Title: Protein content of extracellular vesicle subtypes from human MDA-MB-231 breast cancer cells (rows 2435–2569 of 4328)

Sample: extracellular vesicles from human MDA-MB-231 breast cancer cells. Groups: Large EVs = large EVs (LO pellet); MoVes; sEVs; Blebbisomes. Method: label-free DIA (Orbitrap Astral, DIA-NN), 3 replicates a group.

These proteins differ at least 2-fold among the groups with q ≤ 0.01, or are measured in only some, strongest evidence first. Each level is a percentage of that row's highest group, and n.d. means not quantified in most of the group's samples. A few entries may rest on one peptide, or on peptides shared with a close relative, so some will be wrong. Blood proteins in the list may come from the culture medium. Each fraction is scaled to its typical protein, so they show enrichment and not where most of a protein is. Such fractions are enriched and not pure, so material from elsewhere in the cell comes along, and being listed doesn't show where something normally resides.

- PHKA1 Phosphorylase b kinase regulatory subunit alpha, skeletal muscle isoform: Large EVs = 97, MoVes = 30, sEVs = 100, Blebbisomes = 28
- ATP11B Phospholipid-transporting ATPase IF: Large EVs = 100, MoVes = 73, sEVs = 37, Blebbisomes = 56
- DIS3 Exosome complex exonuclease RRP44: Large EVs = 31, MoVes = 23, sEVs = 100, Blebbisomes = 32
- HECTD3 E3 ubiquitin-protein ligase HECTD3: Large EVs = 30, MoVes = 27, sEVs = 100, Blebbisomes = 33
- TMEM126B Complex I assembly factor TMEM126B, mitochondrial: Large EVs = 22, MoVes = 100, sEVs = n.d., Blebbisomes = 91
- YBX1 Y-box-binding protein 1: Large EVs = 33, MoVes = 19, sEVs = 100, Blebbisomes = 80
- RPS9 Small ribosomal subunit protein uS4: Large EVs = 41, MoVes = 54, sEVs = 71, Blebbisomes = 100
- PSMD3 26S proteasome non-ATPase regulatory subunit 3: Large EVs = 76, MoVes = 39, sEVs = 100, Blebbisomes = 59
- TBCB Tubulin-folding cofactor B: Large EVs = 34, MoVes = 100, sEVs = 97, Blebbisomes = 79
- COG5 Conserved oligomeric Golgi complex subunit 5: Large EVs = 29, MoVes = 17, sEVs = 100, Blebbisomes = 29
- VTI1A Vesicle transport through interaction with t-SNAREs homolog 1A: Large EVs = 81, MoVes = 24, sEVs = 100, Blebbisomes = 55
- WDR36 WD repeat-containing protein 36: Large EVs = 79, MoVes = 30, sEVs = 100, Blebbisomes = 50
- SHC1 SHC-transforming protein 1: Large EVs = 32, MoVes = 41, sEVs = 100, Blebbisomes = 56
- NAAA N-acylethanolamine-hydrolyzing acid amidase: Large EVs = 100, MoVes = 66, sEVs = 24, Blebbisomes = 37
- TUBA3E Tubulin alpha-3E chain: Large EVs = 100, MoVes = 14, sEVs = 76, Blebbisomes = 9
- CIB1 Calcium and integrin-binding protein 1: Large EVs = 72, MoVes = 28, sEVs = 100, Blebbisomes = 36
- PUSL1 tRNA pseudouridine synthase-like 1: Large EVs = 16, MoVes = 100, sEVs = 14, Blebbisomes = 77
- PSMB2 Proteasome subunit beta type-2: Large EVs = 100, MoVes = 60, sEVs = 35, Blebbisomes = 76
- BTD Biotinidase: Large EVs = 93, MoVes = 100, sEVs = 22, Blebbisomes = 60
- TGFBRAP1 Transforming growth factor-beta receptor-associated protein 1: Large EVs = 47, MoVes = 22, sEVs = 100, Blebbisomes = 51
- LRRC57 Leucine-rich repeat-containing protein 57: Large EVs = 100, MoVes = 51, sEVs = 89, Blebbisomes = 34
- BASP1 Brain acid soluble protein 1: Large EVs = 29, MoVes = 41, sEVs = 100, Blebbisomes = 47
- WDR75 WD repeat-containing protein 75: Large EVs = 36, MoVes = 20, sEVs = 100, Blebbisomes = 33
- PAFAH1B3 Platelet-activating factor acetylhydrolase IB subunit alpha1: Large EVs = 43, MoVes = 86, sEVs = 42, Blebbisomes = 100
- FAH Fumarylacetoacetase: Large EVs = 100, MoVes = 46, sEVs = 23, Blebbisomes = 49
- ACAN Aggrecan core protein: Large EVs = 37, MoVes = n.d., sEVs = 100, Blebbisomes = n.d.
- AP2B1 AP-2 complex subunit beta: Large EVs = 54, MoVes = 100, sEVs = 42, Blebbisomes = 84
- HTATIP2 Protein HTATIP2: Large EVs = 58, MoVes = 100, sEVs = 37, Blebbisomes = 65
- F11R Junctional adhesion molecule A: Large EVs = 100, MoVes = 56, sEVs = 54, Blebbisomes = 42
- PSPC1 Paraspeckle component 1: Large EVs = 47, MoVes = 31, sEVs = 100, Blebbisomes = 69
- KIFC1 Kinesin-like protein KIFC1: Large EVs = 100, MoVes = 19, sEVs = 40, Blebbisomes = 21
- RPS4X Small ribosomal subunit protein eS4, X isoform: Large EVs = 47, MoVes = 43, sEVs = 76, Blebbisomes = 100
- PKP2 Plakophilin-2: Large EVs = 36, MoVes = 77, sEVs = 100, Blebbisomes = 64
- ALPP Alkaline phosphatase, placental type: Large EVs = 100, MoVes = 28, sEVs = 92, Blebbisomes = 48
- RFC2 Replication factor C subunit 2: Large EVs = 26, MoVes = 50, sEVs = 100, Blebbisomes = 57
- GLRX3 Glutaredoxin-3: Large EVs = 59, MoVes = 82, sEVs = 39, Blebbisomes = 100
- LCN2 Neutrophil gelatinase-associated lipocalin: Large EVs = 100, MoVes = 80, sEVs = 36, Blebbisomes = 20
- SLC25A23 Mitochondrial adenyl nucleotide antiporter SLC25A23: Large EVs = 30, MoVes = 100, sEVs = 17, Blebbisomes = 84
- CPSF1 Cleavage and polyadenylation specificity factor subunit 1: Large EVs = n.d., MoVes = 25, sEVs = 100, Blebbisomes = 28
- CRISPLD2 Cysteine-rich secretory protein LCCL domain-containing 2: Large EVs = 31, MoVes = 21, sEVs = 100, Blebbisomes = 21
- TYK2 Non-receptor tyrosine-protein kinase TYK2: Large EVs = 16, MoVes = 91, sEVs = 100, Blebbisomes = 66
- GPAT4 Glycerol-3-phosphate acyltransferase 4: Large EVs = 89, MoVes = 94, sEVs = 21, Blebbisomes = 100
- DNAJC13 DnaJ homolog subfamily C member 13: Large EVs = 56, MoVes = 100, sEVs = 39, Blebbisomes = 77
- CGAS Cyclic GMP-AMP synthase: Large EVs = 32, MoVes = 45, sEVs = 100, Blebbisomes = 58
- SLC26A2 Sulfate transporter: Large EVs = 100, MoVes = 53, sEVs = 42, Blebbisomes = 35
- SMC1A Structural maintenance of chromosomes protein 1A: Large EVs = 40, MoVes = 28, sEVs = 100, Blebbisomes = 52
- RAB5A Ras-related protein Rab-5A: Large EVs = 48, MoVes = 39, sEVs = 100, Blebbisomes = 48
- CHST12 Carbohydrate sulfotransferase 12: Large EVs = 64, MoVes = 100, sEVs = 64, Blebbisomes = 16
- COPG2 Coatomer subunit gamma-2: Large EVs = 38, MoVes = 54, sEVs = 100, Blebbisomes = 80
- CTSA Lysosomal protective protein: Large EVs = 100, MoVes = 86, sEVs = 35, Blebbisomes = 93
- ULK3 Serine/threonine-protein kinase ULK3: Large EVs = 28, MoVes = 21, sEVs = 100, Blebbisomes = 24
- ZZEF1 Zinc finger ZZ-type and EF-hand domain-containing protein 1: Large EVs = 37, MoVes = 27, sEVs = 100, Blebbisomes = 41
- MINK1 Misshapen-like kinase 1: Large EVs = 32, MoVes = 35, sEVs = 100, Blebbisomes = 19
- AFG2B ATPase family gene 2 protein homolog B: Large EVs = 37, MoVes = 20, sEVs = 100, Blebbisomes = 22
- CSTF2 Cleavage stimulation factor subunit 2: Large EVs = n.d., MoVes = 20, sEVs = 100, Blebbisomes = 20
- EIF5B Eukaryotic translation initiation factor 5B: Large EVs = 45, MoVes = 44, sEVs = 100, Blebbisomes = 71
- CLCN7 H(+)/Cl(-) exchange transporter 7: Large EVs = 32, MoVes = 28, sEVs = 100, Blebbisomes = 42
- DDR1 Epithelial discoidin domain-containing receptor 1: Large EVs = 30, MoVes = 41, sEVs = 100, Blebbisomes = 83
- FXR1 RNA-binding protein FXR1: Large EVs = 27, MoVes = 49, sEVs = 100, Blebbisomes = 73
- DCAF1 DDB1- and CUL4-associated factor 1: Large EVs = 67, MoVes = 25, sEVs = 100, Blebbisomes = 35
- GTF2A1 Transcription initiation factor IIA subunit 1: Large EVs = 87, MoVes = 27, sEVs = 100, Blebbisomes = 40
- TRIP13 Pachytene checkpoint protein 2 homolog: Large EVs = 38, MoVes = 79, sEVs = 100, Blebbisomes = 97
- PEF1 Peflin: Large EVs = 38, MoVes = 30, sEVs = 100, Blebbisomes = 30
- URM1 Ubiquitin-related modifier 1: Large EVs = 56, MoVes = 69, sEVs = 26, Blebbisomes = 100
- CP Ceruloplasmin: Large EVs = 100, MoVes = 25, sEVs = 74, Blebbisomes = n.d.
- NDFIP2 NEDD4 family-interacting protein 2: Large EVs = 32, MoVes = 36, sEVs = 100, Blebbisomes = 88
- SERPINA12 Serpin A12: Large EVs = 100, MoVes = 34, sEVs = 19, Blebbisomes = 18
- ARMC9 LisH domain-containing protein ARMC9: Large EVs = 27, MoVes = 74, sEVs = 100, Blebbisomes = 81
- NOP58 Nucleolar protein 58: Large EVs = 29, MoVes = 25, sEVs = 100, Blebbisomes = 47
- RBMS1 RNA-binding motif, single-stranded-interacting protein 1: Large EVs = 16, MoVes = 51, sEVs = 53, Blebbisomes = 100
- NT5C3A Cytosolic 5'-nucleotidase 3A: Large EVs = 34, MoVes = 64, sEVs = 25, Blebbisomes = 100
- DIAPH3 Protein diaphanous homolog 3: Large EVs = 36, MoVes = 79, sEVs = 62, Blebbisomes = 100
- RDX Radixin: Large EVs = 100, MoVes = 87, sEVs = 59, Blebbisomes = 40
- TALDO1 Transaldolase: Large EVs = 100, MoVes = 52, sEVs = 44, Blebbisomes = 67
- TSPAN15 Tetraspanin-15: Large EVs = 29, MoVes = 76, sEVs = 100, Blebbisomes = 24
- F2R Proteinase-activated receptor 1: Large EVs = 24, MoVes = 39, sEVs = 100, Blebbisomes = 28
- ANAPC4 Anaphase-promoting complex subunit 4: Large EVs = 65, MoVes = 26, sEVs = 100, Blebbisomes = 49
- P2RY2 P2Y purinoceptor 2: Large EVs = n.d., MoVes = 20, sEVs = 100, Blebbisomes = 17
- UBL3 Ubiquitin-like protein 3: Large EVs = 45, MoVes = 37, sEVs = 100, Blebbisomes = 57
- DDX23 Probable ATP-dependent RNA helicase DDX23: Large EVs = 49, MoVes = 31, sEVs = 100, Blebbisomes = 45
- MFF Mitochondrial fission factor: Large EVs = 64, MoVes = 100, sEVs = 18, Blebbisomes = 57
- FKRP Ribitol 5-phosphate transferase FKRP: Large EVs = 81, MoVes = 100, sEVs = 47, Blebbisomes = 36
- KPNA3 Importin subunit alpha-4: Large EVs = 59, MoVes = 74, sEVs = 35, Blebbisomes = 100
- TUBGCP5 Gamma-tubulin complex component 5: Large EVs = n.d., MoVes = 14, sEVs = 100, Blebbisomes = 25
- LSM7 U6 snRNA-associated Sm-like protein LSm7: Large EVs = 100, MoVes = 35, sEVs = 30, Blebbisomes = 50
- ICAM4 Intercellular adhesion molecule 4: Large EVs = n.d., MoVes = 100, sEVs = 24, Blebbisomes = 90
- EIF5A Eukaryotic translation initiation factor 5A-1: Large EVs = 42, MoVes = 64, sEVs = 32, Blebbisomes = 100
- CEACAM1 Cell adhesion molecule CEACAM1: Large EVs = 100, MoVes = 29, sEVs = 24, Blebbisomes = 23
- TMCC3 Transmembrane and coiled-coil domain protein 3: Large EVs = n.d., MoVes = 100, sEVs = 23, Blebbisomes = 90
- ASH2L Set1/Ash2 histone methyltransferase complex subunit ASH2: Large EVs = 53, MoVes = 38, sEVs = 100, Blebbisomes = 24
- PES1 Pescadillo homolog: Large EVs = 100, MoVes = 27, sEVs = 97, Blebbisomes = 70
- GYS1 Glycogen [starch] synthase, muscle: Large EVs = 25, MoVes = 30, sEVs = 100, Blebbisomes = 34
- RPL27A Large ribosomal subunit protein uL15: Large EVs = 36, MoVes = 42, sEVs = 100, Blebbisomes = 51
- UTP18 U3 small nucleolar RNA-associated protein 18 homolog: Large EVs = 27, MoVes = n.d., sEVs = 100, Blebbisomes = 28
- TP53BP1 TP53-binding protein 1: Large EVs = n.d., MoVes = 44, sEVs = 100, Blebbisomes = 20
- EML4 Echinoderm microtubule-associated protein-like 4: Large EVs = 62, MoVes = 37, sEVs = 100, Blebbisomes = 46
- BOLA3 BolA-like protein 3: Large EVs = 31, MoVes = 100, sEVs = n.d., Blebbisomes = 39
- PRPF8 Pre-mRNA-processing-splicing factor 8: Large EVs = 68, MoVes = 40, sEVs = 100, Blebbisomes = 66
- FMNL2 Formin-like protein 2: Large EVs = 60, MoVes = 43, sEVs = 100, Blebbisomes = 37
- MED1 Mediator of RNA polymerase II transcription subunit 1: Large EVs = 61, MoVes = 26, sEVs = 100, Blebbisomes = 24
- LMBRD1 Lysosomal cobalamin transport escort protein LMBD1: Large EVs = 46, MoVes = 29, sEVs = 100, Blebbisomes = 46
- SLC7A6 Y+L amino acid transporter 2: Large EVs = 100, MoVes = 65, sEVs = 32, Blebbisomes = 41
- SERPINE1 Plasminogen activator inhibitor 1: Large EVs = 39, MoVes = 55, sEVs = 100, Blebbisomes = 47
- TP53 Cellular tumor antigen p53: Large EVs = n.d., MoVes = 34, sEVs = 100, Blebbisomes = 24
- MTOR Serine/threonine-protein kinase mTOR: Large EVs = 37, MoVes = 58, sEVs = 100, Blebbisomes = 67
- STOML1 Stomatin-like protein 1: Large EVs = 26, MoVes = 26, sEVs = 100, Blebbisomes = 74
- ABCB1 ATP-dependent translocase ABCB1: Large EVs = 100, MoVes = 44, sEVs = 8, Blebbisomes = n.d.
- STRN3 Striatin-3: Large EVs = 60, MoVes = 39, sEVs = 100, Blebbisomes = 33
- TOMM5 Mitochondrial import receptor subunit TOM5 homolog: Large EVs = 23, MoVes = 41, sEVs = n.d., Blebbisomes = 100
- LUC7L3 Luc7-like protein 3: Large EVs = 76, MoVes = 24, sEVs = 100, Blebbisomes = 50
- TONSL Tonsoku-like protein: Large EVs = n.d., MoVes = 81, sEVs = 100, Blebbisomes = 20
- RANBP2 E3 SUMO-protein ligase RanBP2: Large EVs = 51, MoVes = 30, sEVs = 100, Blebbisomes = 49
- CROT Peroxisomal carnitine O-octanoyltransferase: Large EVs = n.d., MoVes = 100, sEVs = n.d., Blebbisomes = 17
- GEMIN4 Gem-associated protein 4: Large EVs = 31, MoVes = 80, sEVs = 91, Blebbisomes = 100
- PCYT2 Ethanolamine-phosphate cytidylyltransferase: Large EVs = 49, MoVes = 33, sEVs = 100, Blebbisomes = 33
- EIF3I Eukaryotic translation initiation factor 3 subunit I: Large EVs = 34, MoVes = 48, sEVs = 100, Blebbisomes = 63
- VPS29 Vacuolar protein sorting-associated protein 29: Large EVs = 37, MoVes = 57, sEVs = 100, Blebbisomes = 64
- TOR1AIP2 Torsin-1A-interacting protein 2: Large EVs = 71, MoVes = 100, sEVs = 12, Blebbisomes = 67
- RUVBL1 RuvB-like 1: Large EVs = 50, MoVes = 42, sEVs = 100, Blebbisomes = 83
- KIFC3 Kinesin-like protein KIFC3: Large EVs = 100, MoVes = 42, sEVs = 24, Blebbisomes = 16
- ERBB2 Receptor tyrosine-protein kinase erbB-2: Large EVs = 63, MoVes = 100, sEVs = 33, Blebbisomes = 60
- GOLGA5 Golgin subfamily A member 5: Large EVs = 65, MoVes = 36, sEVs = 100, Blebbisomes = 27
- LRRC59 Leucine-rich repeat-containing protein 59: Large EVs = 58, MoVes = 55, sEVs = 41, Blebbisomes = 100
- STAT1 Signal transducer and activator of transcription 1-alpha/beta: Large EVs = 34, MoVes = 58, sEVs = 100, Blebbisomes = 86
- ARPC1A Actin-related protein 2/3 complex subunit 1A: Large EVs = 100, MoVes = 68, sEVs = 36, Blebbisomes = 65
- DDX18 ATP-dependent RNA helicase DDX18: Large EVs = 60, MoVes = 31, sEVs = 100, Blebbisomes = 80
- PPP1R13L RelA-associated inhibitor: Large EVs = 34, MoVes = 51, sEVs = 100, Blebbisomes = 40
- RFC1 Replication factor C subunit 1: Large EVs = 100, MoVes = 71, sEVs = 34, Blebbisomes = 67
- PANX1 Pannexin-1: Large EVs = 95, MoVes = 100, sEVs = 37, Blebbisomes = 63
- PPP1R7 Protein phosphatase 1 regulatory subunit 7: Large EVs = 100, MoVes = 36, sEVs = 52, Blebbisomes = 35
- CALM1 Calmodulin-1: Large EVs = 100, MoVes = 64, sEVs = 30, Blebbisomes = 39
- FNBP1L Formin-binding protein 1-like: Large EVs = 100, MoVes = 37, sEVs = 21, Blebbisomes = 28
- CIP2A Protein CIP2A: Large EVs = 34, MoVes = 81, sEVs = 62, Blebbisomes = 100
- MBD2 Methyl-CpG-binding domain protein 2: Large EVs = n.d., MoVes = 27, sEVs = 100, Blebbisomes = 15
- NDUFC1 NADH dehydrogenase [ubiquinone] 1 subunit C1, mitochondrial: Large EVs = 23, MoVes = 80, sEVs = n.d., Blebbisomes = 100